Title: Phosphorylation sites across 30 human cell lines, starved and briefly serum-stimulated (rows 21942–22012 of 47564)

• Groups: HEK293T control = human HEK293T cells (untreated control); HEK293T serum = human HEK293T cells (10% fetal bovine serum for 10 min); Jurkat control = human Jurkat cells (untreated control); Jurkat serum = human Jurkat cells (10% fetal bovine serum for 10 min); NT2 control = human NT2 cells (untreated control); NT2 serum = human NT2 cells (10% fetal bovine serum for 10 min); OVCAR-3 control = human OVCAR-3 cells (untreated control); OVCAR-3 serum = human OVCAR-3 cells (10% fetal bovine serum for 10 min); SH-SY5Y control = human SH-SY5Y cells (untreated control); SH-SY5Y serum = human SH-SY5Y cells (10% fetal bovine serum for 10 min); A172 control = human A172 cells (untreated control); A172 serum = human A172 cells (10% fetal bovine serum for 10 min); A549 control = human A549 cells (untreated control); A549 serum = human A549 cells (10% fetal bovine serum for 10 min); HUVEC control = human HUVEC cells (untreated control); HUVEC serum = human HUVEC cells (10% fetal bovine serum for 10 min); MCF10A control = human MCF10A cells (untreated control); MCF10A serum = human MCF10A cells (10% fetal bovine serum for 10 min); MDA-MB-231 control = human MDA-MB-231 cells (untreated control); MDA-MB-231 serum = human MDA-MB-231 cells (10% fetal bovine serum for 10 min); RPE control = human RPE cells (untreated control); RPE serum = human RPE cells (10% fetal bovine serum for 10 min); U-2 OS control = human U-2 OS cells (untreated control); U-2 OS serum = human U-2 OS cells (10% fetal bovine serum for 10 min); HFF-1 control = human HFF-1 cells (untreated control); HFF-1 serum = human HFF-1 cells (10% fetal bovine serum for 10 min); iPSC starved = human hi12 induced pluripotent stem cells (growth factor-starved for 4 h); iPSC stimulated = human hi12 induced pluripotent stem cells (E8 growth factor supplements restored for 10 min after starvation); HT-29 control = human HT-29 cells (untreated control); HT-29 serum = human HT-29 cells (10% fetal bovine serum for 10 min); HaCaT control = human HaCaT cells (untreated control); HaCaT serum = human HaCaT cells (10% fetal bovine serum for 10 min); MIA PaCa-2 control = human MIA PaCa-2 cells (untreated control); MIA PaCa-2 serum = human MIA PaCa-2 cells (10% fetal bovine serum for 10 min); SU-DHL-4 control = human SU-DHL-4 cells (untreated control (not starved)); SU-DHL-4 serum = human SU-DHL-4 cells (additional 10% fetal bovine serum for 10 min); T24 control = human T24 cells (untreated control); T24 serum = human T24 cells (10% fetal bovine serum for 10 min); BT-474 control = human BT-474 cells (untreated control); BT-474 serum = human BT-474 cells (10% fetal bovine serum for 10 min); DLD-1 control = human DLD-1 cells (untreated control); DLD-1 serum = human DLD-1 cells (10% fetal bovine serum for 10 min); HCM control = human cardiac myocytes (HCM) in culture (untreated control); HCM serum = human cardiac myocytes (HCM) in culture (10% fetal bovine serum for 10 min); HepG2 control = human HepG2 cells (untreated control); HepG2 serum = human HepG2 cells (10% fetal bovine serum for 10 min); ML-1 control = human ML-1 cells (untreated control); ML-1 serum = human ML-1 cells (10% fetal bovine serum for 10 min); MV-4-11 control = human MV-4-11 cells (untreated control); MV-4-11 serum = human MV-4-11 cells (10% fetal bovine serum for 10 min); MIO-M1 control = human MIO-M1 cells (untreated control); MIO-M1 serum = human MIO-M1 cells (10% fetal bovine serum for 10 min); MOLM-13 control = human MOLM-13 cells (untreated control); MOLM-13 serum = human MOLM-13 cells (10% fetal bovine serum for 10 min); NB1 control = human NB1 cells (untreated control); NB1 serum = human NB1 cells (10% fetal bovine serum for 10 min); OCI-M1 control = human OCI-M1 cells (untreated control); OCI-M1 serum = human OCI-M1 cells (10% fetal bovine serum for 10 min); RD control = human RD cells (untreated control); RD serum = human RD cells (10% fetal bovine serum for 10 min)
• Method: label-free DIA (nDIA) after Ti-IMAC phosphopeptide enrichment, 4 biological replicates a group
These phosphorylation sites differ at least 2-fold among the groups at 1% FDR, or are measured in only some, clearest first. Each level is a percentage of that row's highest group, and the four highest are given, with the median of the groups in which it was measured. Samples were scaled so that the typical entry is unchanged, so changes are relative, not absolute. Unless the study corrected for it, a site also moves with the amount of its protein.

{"Gene": "ALPK3", "Site": "S1663", "Accession": "Q96L96", "Description": "Alpha-protein kinase 3", "Levels": "HT-29 control (100), HT-29 serum (75), RD serum (50), RD control (46), median of 16 (23)"}
{"Gene": "PAK4", "Site": "S291", "Accession": "O96013", "Description": "Serine/threonine-protein kinase PAK 4", "Levels": "HT-29 control (100), HT-29 serum (96), A549 control (94), OVCAR-3 control (93), median of 60 (25)"}
{"Gene": "ITPRID2", "Site": "S276", "Accession": "P28290", "Description": "Protein ITPRID2", "Levels": "HT-29 control (100), T24 control (35), MDA-MB-231 control (33), MDA-MB-231 serum (16), median of 26 (5)"}
{"Gene": "ZNF358", "Site": "S453", "Accession": "Q9NW07", "Description": "Zinc finger protein 358", "Levels": "SH-SY5Y control (100), SH-SY5Y serum (86), NB1 control (82), iPSC stimulated (75), median of 50 (23)"}
{"Gene": "HOXD10", "Site": "S239", "Accession": "P28358", "Description": "Homeobox protein Hox-D10", "Levels": "NB1 control (100), NB1 serum (95), SH-SY5Y serum (2), SH-SY5Y control (2), median of 6 (2)"}
{"Gene": "EMD", "Site": "S87", "Accession": "P50402", "Description": "Emerin", "Levels": "T24 control (100), T24 serum (79), HaCaT serum (20), HaCaT control (17), median of 22 (6)"}
{"Gene": "ILF3", "Site": "S762", "Accession": "Q12906", "Description": "Interleukin enhancer-binding factor 3", "Levels": "OCI-M1 serum (100), OCI-M1 control (99), iPSC stimulated (79), BT-474 serum (77), median of 48 (33)"}
{"Gene": "RCSD1", "Site": "S177", "Accession": "Q6JBY9", "Description": "CapZ-interacting protein", "Levels": "SU-DHL-4 serum (100), SU-DHL-4 control (83), MV-4-11 serum (35), MV-4-11 control (27), median of 12 (5)"}
{"Gene": "ARHGAP12", "Site": "Y243", "Accession": "Q8IWW6", "Description": "Rho GTPase-activating protein 12", "Levels": "A549 serum (100), A549 control (79), BT-474 control (56), A172 serum (53), median of 32 (21)"}
{"Gene": "SETX", "Site": "S1623", "Accession": "Q7Z333", "Description": "Probable helicase senataxin", "Levels": "BT-474 control (100), BT-474 serum (66), HEK293T control (26), HEK293T serum (20), median of 12 (7)"}
{"Gene": "UBA1", "Site": "T800", "Accession": "P22314", "Description": "Ubiquitin-like modifier-activating enzyme 1", "Levels": "MV-4-11 serum (100), SU-DHL-4 control (97), MIA PaCa-2 serum (86), MIA PaCa-2 control (83), median of 60 (23)"}
{"Gene": "MCM3AP", "Site": "S1818", "Accession": "O60318", "Description": "Germinal-center associated nuclear protein", "Levels": "SH-SY5Y control (100), SH-SY5Y serum (67), HEK293T serum (35), OCI-M1 control (32), median of 12 (18)"}
{"Gene": "RALBP1", "Site": "S463", "Accession": "Q15311", "Description": "RalA-binding protein 1", "Levels": "HFF-1 control (100), MCF10A control (72), HaCaT serum (72), HFF-1 serum (72), median of 60 (30)"}
{"Gene": "SUPT16H", "Site": "S658", "Accession": "Q9Y5B9", "Description": "FACT complex subunit SPT16", "Levels": "HCM control (100), HEK293T control (79), HEK293T serum (76), HCM serum (75), median of 58 (37)"}
{"Gene": "CSNK1E", "Site": "S405", "Accession": "P49674", "Description": "Casein kinase I isoform epsilon", "Levels": "HEK293T control (100), HEK293T serum (95), iPSC starved (60), HCM serum (49), median of 26 (9)"}
{"Gene": "ABRAXAS2", "Site": "S159", "Accession": "Q15018", "Description": "BRISC complex subunit Abraxas 2", "Levels": "MCF10A serum (100), SU-DHL-4 control (41), SU-DHL-4 serum (32), OVCAR-3 control (30), median of 44 (12)"}
{"Gene": "GNL2", "Site": "S234", "Accession": "Q13823", "Description": "Nucleolar GTP-binding protein 2", "Levels": "MOLM-13 serum (100), OCI-M1 serum (88), MOLM-13 control (85), OCI-M1 control (45), median of 6 (45)"}
{"Gene": "TCF20", "Site": "S1053", "Accession": "Q9UGU0", "Description": "Transcription factor 20", "Levels": "HFF-1 serum (100), MCF10A serum (67), MOLM-13 control (52), HaCaT serum (39), median of 32 (7)"}
{"Gene": "BLTP1", "Site": "S2755", "Accession": "Q2LD37", "Description": "Bridge-like lipid transfer protein family member 1", "Levels": "ML-1 serum (100), ML-1 control (91), HFF-1 control (79), HepG2 serum (72), median of 60 (27)"}
{"Gene": "KIF4A", "Site": "S548", "Accession": "O95239", "Description": "Chromosome-associated kinesin KIF4A", "Levels": "A172 serum (100), A172 control (95), SH-SY5Y control (80), SH-SY5Y serum (78), median of 36 (28)"}
{"Gene": "ABLIM3", "Site": "Y538", "Accession": "O94929", "Description": "Actin-binding LIM protein 3", "Levels": "HFF-1 serum (100), MCF10A control (90), MCF10A serum (44), HCM serum (40), median of 10 (5)"}
{"Gene": "ADRA1B", "Site": "S470", "Accession": "P35368", "Description": "Alpha-1B adrenergic receptor", "Levels": "A549 serum (100), A549 control (91), MIO-M1 serum (52), U-2 OS control (42), median of 16 (13)"}
{"Gene": "RLIM", "Site": "T349", "Accession": "Q9NVW2", "Description": "E3 ubiquitin-protein ligase RLIM", "Levels": "HUVEC control (100), NT2 control (93), MIA PaCa-2 control (88), T24 serum (82), median of 52 (37)"}
{"Gene": "KIAA1549L", "Site": "S1653", "Accession": "Q6ZVL6", "Description": "UPF0606 protein KIAA1549L", "Levels": "T24 control (100), T24 serum (67), RPE control (41), RPE serum (18), median of 16 (6)"}
{"Gene": "NUP42", "Site": "S313", "Accession": "O15504", "Description": "Nucleoporin NUP42", "Levels": "Jurkat control (100), OCI-M1 control (47), OCI-M1 serum (34), MV-4-11 serum (30), median of 10 (13)"}
{"Gene": "TRA2A", "Site": "S2", "Accession": "Q13595", "Description": "Transformer-2 protein homolog alpha", "Levels": "MIA PaCa-2 control (100), SU-DHL-4 serum (75), MIA PaCa-2 serum (75), Jurkat control (67), median of 24 (7)"}
{"Gene": "DYNC1LI2", "Site": "S446", "Accession": "O43237", "Description": "Cytoplasmic dynein 1 light intermediate chain 2", "Levels": "T24 control (100), HepG2 serum (98), HaCaT control (92), HUVEC serum (84), median of 60 (44)"}
{"Gene": "TRIM11", "Site": "S85", "Accession": "Q96F44", "Description": "E3 ubiquitin-protein ligase TRIM11", "Levels": "OCI-M1 control (100), MIO-M1 control (95), OCI-M1 serum (88), MIO-M1 serum (76), median of 60 (36)"}
{"Gene": "ELAVL4", "Site": "S233", "Accession": "P26378", "Description": "ELAV-like protein 4", "Levels": "SH-SY5Y control (100), SH-SY5Y serum (83), NB1 serum (75), NB1 control (70), median of 6 (70)"}
{"Gene": "HERC1", "Site": "S3238", "Accession": "Q15751", "Description": "Probable E3 ubiquitin-protein ligase HERC1", "Levels": "SU-DHL-4 control (100), SU-DHL-4 serum (96), Jurkat control (88), NB1 control (76), median of 36 (21)"}
{"Gene": "RNF216", "Site": "S719", "Accession": "Q9NWF9", "Description": "E3 ubiquitin-protein ligase RNF216", "Levels": "Jurkat control (100), HT-29 control (70), HT-29 serum (69), MIA PaCa-2 control (55), median of 30 (15)"}
{"Gene": "GLO1", "Site": "T35", "Accession": "Q04760", "Description": "Lactoylglutathione lyase", "Levels": "MOLM-13 serum (100), MOLM-13 control (91), OCI-M1 control (82), OCI-M1 serum (74), median of 24 (9)"}
{"Gene": "RBBP8NL", "Site": "S474", "Accession": "Q8NC74", "Description": "RBBP8 N-terminal-like protein", "Levels": "HT-29 control (100), BT-474 control (89), BT-474 serum (54), OVCAR-3 serum (54), median of 12 (26)"}
{"Gene": "TFEB", "Site": "S455", "Accession": "P19484", "Description": "Transcription factor EB", "Levels": "SU-DHL-4 serum (100), A172 serum (24), MOLM-13 serum (22), Jurkat serum (18), median of 22 (8)"}
{"Gene": "DNAJC9", "Site": "S215", "Accession": "Q8WXX5", "Description": "DnaJ homolog subfamily C member 9", "Levels": "OCI-M1 control (100), SU-DHL-4 serum (67), HEK293T serum (66), A172 serum (64), median of 40 (26)"}
{"Gene": "DNTTIP2", "Site": "T232", "Accession": "Q5QJE6", "Description": "Deoxynucleotidyltransferase terminal-interacting protein 2", "Levels": "DLD-1 control (100), OCI-M1 control (97), MIA PaCa-2 control (94), HepG2 control (94), median of 60 (64)"}
{"Gene": "RASAL2", "Site": "S928", "Accession": "Q9UJF2", "Description": "Ras GTPase-activating protein nGAP", "Levels": "HaCaT control (100), NT2 control (43), RPE control (40), MIA PaCa-2 control (35), median of 36 (14)"}
{"Gene": "BTBD1", "Site": "S30", "Accession": "Q9H0C5", "Description": "BTB/POZ domain-containing protein 1", "Levels": "HCM serum (100), MCF10A serum (94), MCF10A control (88), HCM control (87), median of 60 (37)"}
{"Gene": "HAUS6", "Site": "S387", "Accession": "Q7Z4H7", "Description": "HAUS augmin-like complex subunit 6", "Levels": "iPSC stimulated (100), iPSC starved (87), OVCAR-3 control (82), A549 serum (75), median of 40 (18)"}
{"Gene": "PABIR1", "Site": "S173", "Accession": "Q96E09", "Description": "PPP2R1A-PPP2R2A-interacting phosphatase regulator 1", "Levels": "ML-1 control (100), HT-29 serum (98), HT-29 control (89), SU-DHL-4 control (83), median of 42 (18)"}
{"Gene": "STX7", "Site": "T4", "Accession": "O15400", "Description": "Syntaxin-7", "Levels": "HFF-1 serum (100), HFF-1 control (82), HUVEC control (65), HUVEC serum (65), median of 22 (33)"}
{"Gene": "RANBP2", "Site": "T1703", "Accession": "P49792", "Description": "E3 SUMO-protein ligase RanBP2", "Levels": "iPSC starved (100), iPSC stimulated (77), HaCaT serum (51), HaCaT control (49), median of 46 (23)"}
{"Gene": "MIGA2", "Site": "S203", "Accession": "Q7L4E1", "Description": "Mitoguardin 2", "Levels": "HaCaT control (100), HaCaT serum (92), HT-29 serum (33), HT-29 control (29), median of 14 (11)"}
{"Gene": "MON2", "Site": "S41", "Accession": "Q7Z3U7", "Description": "Protein MON2 homolog", "Levels": "BT-474 serum (100), BT-474 control (99), ML-1 serum (57), ML-1 control (55), median of 16 (21)"}
{"Gene": "CDK12", "Site": "T692", "Accession": "Q9NYV4", "Description": "Cyclin-dependent kinase 12", "Levels": "HepG2 serum (100), BT-474 serum (89), HepG2 control (87), BT-474 control (84), median of 60 (34)"}
{"Gene": "ATP2A2", "Site": "S663", "Accession": "P16615", "Description": "Sarcoplasmic/endoplasmic reticulum calcium ATPase 2", "Levels": "HFF-1 control (100), HCM control (79), HCM serum (79), HFF-1 serum (67), median of 60 (26)"}
{"Gene": "HPRT1", "Site": "T139", "Accession": "P00492", "Description": "Hypoxanthine-guanine phosphoribosyltransferase", "Levels": "SU-DHL-4 control (100), HFF-1 control (100), SU-DHL-4 serum (97), HCM control (95), median of 42 (23)"}
{"Gene": "PWWP2A", "Site": "S525", "Accession": "Q96N64", "Description": "PWWP domain-containing protein 2A", "Levels": "T24 serum (100), HaCaT control (80), T24 control (79), OVCAR-3 control (78), median of 20 (41)"}
{"Gene": "MARCKS", "Site": "S131", "Accession": "P29966", "Description": "Myristoylated alanine-rich C-kinase substrate", "Levels": "A172 serum (100), A172 control (97), MDA-MB-231 serum (52), RD serum (49), median of 24 (19)"}
{"Gene": "RNF19A", "Site": "S69", "Accession": "Q9NV58", "Description": "E3 ubiquitin-protein ligase RNF19A", "Levels": "ML-1 control (100), A549 control (92), HepG2 control (67), HepG2 serum (66), median of 34 (20)"}
{"Gene": "ERCC6L", "Site": "S820", "Accession": "Q2NKX8", "Description": "DNA excision repair protein ERCC-6-like", "Levels": "HaCaT control (100), Jurkat control (100), HEK293T control (96), NT2 serum (88), median of 60 (49)"}
{"Gene": "TICRR", "Site": "S120", "Accession": "Q7Z2Z1", "Description": "Treslin", "Levels": "Jurkat serum (100), OCI-M1 serum (95), OCI-M1 control (95), iPSC stimulated (94), median of 34 (27)"}
{"Gene": "PUM1", "Site": "S229", "Accession": "Q14671", "Description": "Pumilio homolog 1", "Levels": "HepG2 serum (100), HepG2 control (97), DLD-1 control (91), Jurkat serum (86), median of 60 (33)"}
{"Gene": "BBX", "Site": "S479", "Accession": "Q8WY36", "Description": "HMG box transcription factor BBX", "Levels": "U-2 OS serum (100), RPE serum (36), MCF10A serum (35), T24 serum (33), median of 22 (14)"}
{"Gene": "CRYBG1", "Site": "S959", "Accession": "Q9Y4K1", "Description": "Beta/gamma crystallin domain-containing protein 1", "Levels": "HT-29 control (100), HFF-1 serum (61), BT-474 control (45), HCM control (44), median of 20 (21)"}
{"Gene": "PTPN14", "Site": "S593", "Accession": "Q15678", "Description": "Tyrosine-protein phosphatase non-receptor type 14", "Levels": "HUVEC control (100), MCF10A control (96), HUVEC serum (94), RPE control (86), median of 44 (34)"}
{"Gene": "SETD2", "Site": "T2056", "Accession": "Q9BYW2", "Description": "Histone-lysine N-methyltransferase SETD2", "Levels": "HEK293T control (100), SH-SY5Y control (59), NT2 control (57), SU-DHL-4 control (34), median of 26 (9)"}
{"Gene": "PEAK1", "Site": "S1242", "Accession": "Q9H792", "Description": "Inactive tyrosine-protein kinase PEAK1", "Levels": "HFF-1 serum (100), HFF-1 control (87), ML-1 control (34), ML-1 serum (30), median of 14 (14)"}
{"Gene": "ATXN1L", "Site": "T369", "Accession": "P0C7T5", "Description": "Ataxin-1-like", "Levels": "SU-DHL-4 serum (100), SU-DHL-4 control (89), HUVEC serum (86), A172 serum (68), median of 28 (33)"}
{"Gene": "HUWE1", "Site": "S3165", "Accession": "Q7Z6Z7", "Description": "E3 ubiquitin-protein ligase HUWE1", "Levels": "OCI-M1 control (100), OVCAR-3 serum (94), OVCAR-3 control (91), MDA-MB-231 serum (85), median of 48 (27)"}
{"Gene": "CREBBP", "Site": "S1076", "Accession": "Q92793", "Description": "CREB-binding protein", "Levels": "A172 control (100), NT2 serum (88), A172 serum (73), HaCaT control (72), median of 60 (27)"}
{"Gene": "CORO7", "Site": "S668", "Accession": "P57737", "Description": "Coronin-7", "Levels": "SU-DHL-4 control (100), MOLM-13 serum (89), SU-DHL-4 serum (84), MOLM-13 control (72), median of 12 (13)"}
{"Gene": "ARID4B", "Site": "S1029", "Accession": "Q4LE39", "Description": "AT-rich interactive domain-containing protein 4B", "Levels": "NB1 control (100), BT-474 control (78), NB1 serum (72), BT-474 serum (66), median of 34 (16)"}
{"Gene": "MINK1", "Site": "S782", "Accession": "Q8N4C8", "Description": "Misshapen-like kinase 1", "Levels": "T24 serum (100), HaCaT serum (91), HaCaT control (47), A172 serum (38), median of 26 (16)"}
{"Gene": "ARFGEF2", "Site": "S1513", "Accession": "Q9Y6D5", "Description": "Brefeldin A-inhibited guanine nucleotide-exchange protein 2", "Levels": "U-2 OS control (100), NT2 serum (89), SU-DHL-4 serum (81), NB1 serum (81), median of 50 (36)"}
{"Gene": "PRPF6", "Site": "S279", "Accession": "O94906", "Description": "Pre-mRNA-processing factor 6", "Levels": "MCF10A serum (100), MCF10A control (75), HepG2 serum (72), HEK293T serum (56), median of 48 (22)"}
{"Gene": "ARL6IP6", "Site": "S2", "Accession": "Q8N6S5", "Description": "ADP-ribosylation factor-like protein 6-interacting protein 6", "Levels": "DLD-1 serum (100), DLD-1 control (97), MV-4-11 serum (89), MV-4-11 control (87), median of 60 (39)"}
{"Gene": "VGLL4", "Site": "S149", "Accession": "Q14135", "Description": "Transcription cofactor vestigial-like protein 4", "Levels": "HCM serum (100), NB1 serum (99), NB1 control (89), RPE serum (86), median of 60 (33)"}
{"Gene": "GATAD2A", "Site": "T49", "Accession": "Q86YP4", "Description": "Transcriptional repressor p66-alpha", "Levels": "iPSC stimulated (100), iPSC starved (99), SU-DHL-4 control (97), SU-DHL-4 serum (84), median of 60 (27)"}
{"Gene": "DDX52", "Site": "S99", "Accession": "Q9Y2R4", "Description": "Probable ATP-dependent RNA helicase DDX52", "Levels": "SU-DHL-4 serum (100), iPSC starved (76), iPSC stimulated (72), SU-DHL-4 control (60), median of 20 (22)"}
{"Gene": "NAT10", "Site": "S601", "Accession": "Q9H0A0", "Description": "RNA cytidine acetyltransferase", "Levels": "OCI-M1 serum (100), OCI-M1 control (91), MCF10A serum (35), MCF10A control (32), median of 24 (15)"}